Liver lipidome of Ldlr-/- mice fed cis or trans unsaturated fat high-fat diets, with or without myriocin

For 16 weeks, LDL receptor-deficient mice of both sexes ate a 60% fat diet. The fat came either from olive oil plus lard, which is rich in cis monounsaturated fat, or from partially hydrogenated vegetable shortening, which supplies trans fatty acids. Half of each diet group also received myriocin in the feed. Myriocin inhibits serine palmitoyltransferase, the first and rate-limiting enzyme of sphingolipid synthesis. Livers were freeze-clamped after a 6-hour fast, and their glycerolipids, phospholipids, lysophospholipids and cholesteryl esters were profiled by reversed-phase LC-MS.

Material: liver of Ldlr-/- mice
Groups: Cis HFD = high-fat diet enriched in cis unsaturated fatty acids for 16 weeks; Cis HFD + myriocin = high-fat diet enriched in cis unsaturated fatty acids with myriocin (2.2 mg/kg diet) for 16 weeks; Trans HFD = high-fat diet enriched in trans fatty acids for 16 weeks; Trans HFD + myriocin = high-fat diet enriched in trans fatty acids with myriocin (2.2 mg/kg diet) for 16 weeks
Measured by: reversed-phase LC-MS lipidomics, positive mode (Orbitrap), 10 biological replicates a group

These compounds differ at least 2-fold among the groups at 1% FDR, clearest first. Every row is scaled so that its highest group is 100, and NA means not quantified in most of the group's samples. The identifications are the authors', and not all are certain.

TG 58:8	Cis HFD = 71, Cis HFD + myriocin = 100, Trans HFD = 10, Trans HFD + myriocin = 16
PE 34:4	Cis HFD = 9, Cis HFD + myriocin = 15, Trans HFD = 47, Trans HFD + myriocin = 100
TG 56:8	Cis HFD = 88, Cis HFD + myriocin = 100, Trans HFD = 13, Trans HFD + myriocin = 21
TG 56:7	Cis HFD = 86, Cis HFD + myriocin = 100, Trans HFD = 15, Trans HFD + myriocin = 25
LPE 18:2	Cis HFD = 14, Cis HFD + myriocin = 24, Trans HFD = 52, Trans HFD + myriocin = 100
LPC 16:1	Cis HFD = 18, Cis HFD + myriocin = 23, Trans HFD = 67, Trans HFD + myriocin = 100
LPE 22:5	Cis HFD = 18, Cis HFD + myriocin = 40, Trans HFD = 85, Trans HFD + myriocin = 100
PC 34:3	Cis HFD = 25, Cis HFD + myriocin = 37, Trans HFD = 63, Trans HFD + myriocin = 100
TG 50:5	Cis HFD = 25, Cis HFD + myriocin = 21, Trans HFD = 100, Trans HFD + myriocin = 91
PC 34:4	Cis HFD = 24, Cis HFD + myriocin = 35, Trans HFD = 56, Trans HFD + myriocin = 100
TG 50:4	Cis HFD = 42, Cis HFD + myriocin = 28, Trans HFD = 100, Trans HFD + myriocin = 81
TG 50:6	Cis HFD = 15, Cis HFD + myriocin = 15, Trans HFD = 98, Trans HFD + myriocin = 100
DG 34:3	Cis HFD = 34, Cis HFD + myriocin = 20, Trans HFD = 100, Trans HFD + myriocin = 45
CE 20:4	Cis HFD = 50, Cis HFD + myriocin = 100, Trans HFD = 13, Trans HFD + myriocin = 61
LPC 22:5	Cis HFD = 23, Cis HFD + myriocin = 39, Trans HFD = 95, Trans HFD + myriocin = 100
LPC 18:3	Cis HFD = 20, Cis HFD + myriocin = 53, Trans HFD = 45, Trans HFD + myriocin = 100
TG 56:6	Cis HFD = 79, Cis HFD + myriocin = 100, Trans HFD = 31, Trans HFD + myriocin = 41
TG 58:7	Cis HFD = 78, Cis HFD + myriocin = 100, Trans HFD = 24, Trans HFD + myriocin = 33
TG 60:8	Cis HFD = 63, Cis HFD + myriocin = 100, Trans HFD = 19, Trans HFD + myriocin = 28
LPC 18:1	Cis HFD = 36, Cis HFD + myriocin = 39, Trans HFD = 65, Trans HFD + myriocin = 100
DG 34:2	Cis HFD = 53, Cis HFD + myriocin = 25, Trans HFD = 100, Trans HFD + myriocin = 45
DG 32:2	Cis HFD = 40, Cis HFD + myriocin = 26, Trans HFD = 100, Trans HFD + myriocin = 46
CE 18:2	Cis HFD = 25, Cis HFD + myriocin = 59, Trans HFD = 30, Trans HFD + myriocin = 100
PC 38:8	Cis HFD = 29, Cis HFD + myriocin = 35, Trans HFD = 70, Trans HFD + myriocin = 100
DG 38:6	Cis HFD = 100, Cis HFD + myriocin = 50, Trans HFD = 57, Trans HFD + myriocin = 23
DG 32:1	Cis HFD = 52, Cis HFD + myriocin = 20, Trans HFD = 100, Trans HFD + myriocin = 34
TG 48:3	Cis HFD = 46, Cis HFD + myriocin = 30, Trans HFD = 100, Trans HFD + myriocin = 87
PE 36:3	Cis HFD = 37, Cis HFD + myriocin = 42, Trans HFD = 75, Trans HFD + myriocin = 100
LPE 18:1	Cis HFD = 33, Cis HFD + myriocin = 45, Trans HFD = 88, Trans HFD + myriocin = 100
PC 32:1	Cis HFD = 44, Cis HFD + myriocin = 42, Trans HFD = 89, Trans HFD + myriocin = 100
TG 58:6	Cis HFD = 78, Cis HFD + myriocin = 100, Trans HFD = 37, Trans HFD + myriocin = 36
PE 38:7	Cis HFD = 41, Cis HFD + myriocin = 42, Trans HFD = 63, Trans HFD + myriocin = 100
LPC 18:2	Cis HFD = 35, Cis HFD + myriocin = 45, Trans HFD = 63, Trans HFD + myriocin = 100
PC 34:5	Cis HFD = 22, Cis HFD + myriocin = 30, Trans HFD = 56, Trans HFD + myriocin = 100
DG 34:1	Cis HFD = 84, Cis HFD + myriocin = 39, Trans HFD = 100, Trans HFD + myriocin = 44
PC 36:7	Cis HFD = 40, Cis HFD + myriocin = 49, Trans HFD = 70, Trans HFD + myriocin = 100
DG 38:2	Cis HFD = 42, Cis HFD + myriocin = 30, Trans HFD = 100, Trans HFD + myriocin = 56
TG 50:3	Cis HFD = 70, Cis HFD + myriocin = 39, Trans HFD = 100, Trans HFD + myriocin = 74
PC 36:6	Cis HFD = 40, Cis HFD + myriocin = 53, Trans HFD = 78, Trans HFD + myriocin = 100
CE 22:4	Cis HFD = 68, Cis HFD + myriocin = 100, Trans HFD = 25, Trans HFD + myriocin = 30
CE 18:1	Cis HFD = 57, Cis HFD + myriocin = 100, Trans HFD = 32, Trans HFD + myriocin = 78
TG 52:6	Cis HFD = 40, Cis HFD + myriocin = 48, Trans HFD = 79, Trans HFD + myriocin = 100
LPC 22:3	Cis HFD = 37, Cis HFD + myriocin = 52, Trans HFD = 100, Trans HFD + myriocin = 98
DG 32:0	Cis HFD = 82, Cis HFD + myriocin = 39, Trans HFD = 100, Trans HFD + myriocin = 38
LPC 20:0	Cis HFD = 89, Cis HFD + myriocin = 100, Trans HFD = 33, Trans HFD + myriocin = 44
TG 54:7	Cis HFD = 95, Cis HFD + myriocin = 100, Trans HFD = 43, Trans HFD + myriocin = 59
LPE 20:3	Cis HFD = 39, Cis HFD + myriocin = 55, Trans HFD = 63, Trans HFD + myriocin = 100
TG 52:8	Cis HFD = 26, Cis HFD + myriocin = 41, Trans HFD = 63, Trans HFD + myriocin = 100
TG 52:7	Cis HFD = 35, Cis HFD + myriocin = 40, Trans HFD = 74, Trans HFD + myriocin = 100
LPC 24:0	Cis HFD = 79, Cis HFD + myriocin = 100, Trans HFD = 49, Trans HFD + myriocin = 45
LPE 22:6	Cis HFD = 64, Cis HFD + myriocin = 100, Trans HFD = 39, Trans HFD + myriocin = 57
TG 60:7	Cis HFD = 77, Cis HFD + myriocin = 100, Trans HFD = 45, Trans HFD + myriocin = 39
TG 48:2	Cis HFD = 77, Cis HFD + myriocin = 41, Trans HFD = 100, Trans HFD + myriocin = 71
PC 34:0	Cis HFD = 82, Cis HFD + myriocin = 100, Trans HFD = 49, Trans HFD + myriocin = 57
TG 48:1	Cis HFD = 83, Cis HFD + myriocin = 38, Trans HFD = 100, Trans HFD + myriocin = 62
LPC 22:6	Cis HFD = 57, Cis HFD + myriocin = 100, Trans HFD = 32, Trans HFD + myriocin = 49
TG 48:0	Cis HFD = 100, Cis HFD + myriocin = 58, Trans HFD = 84, Trans HFD + myriocin = 41
LPC 24:1	Cis HFD = 69, Cis HFD + myriocin = 100, Trans HFD = 48, Trans HFD + myriocin = 86
TG 54:8	Cis HFD = 95, Cis HFD + myriocin = 100, Trans HFD = 47, Trans HFD + myriocin = 60
TG 60:3	Cis HFD = 42, Cis HFD + myriocin = 100, Trans HFD = 66, Trans HFD + myriocin = 58
CE 20:3	Cis HFD = 73, Cis HFD + myriocin = 100, Trans HFD = 46, Trans HFD + myriocin = 85

Triglycerides with long, highly unsaturated acyl sums (TG 56:7, 56:8, 58:8) are highest in the two cis-diet groups, whereas shorter triglycerides (TG 50:4 to 50:6) and several diacylglycerols peak in the trans-diet groups. Phospholipids and lysophospholipids with more polyunsaturated chains, such as PC 34:3, PC 34:4, PE 34:4 and LPE 18:2, are highest with trans fat plus myriocin. Lipids are reported as sum compositions, so cis and trans isomers of the same species cannot be told apart.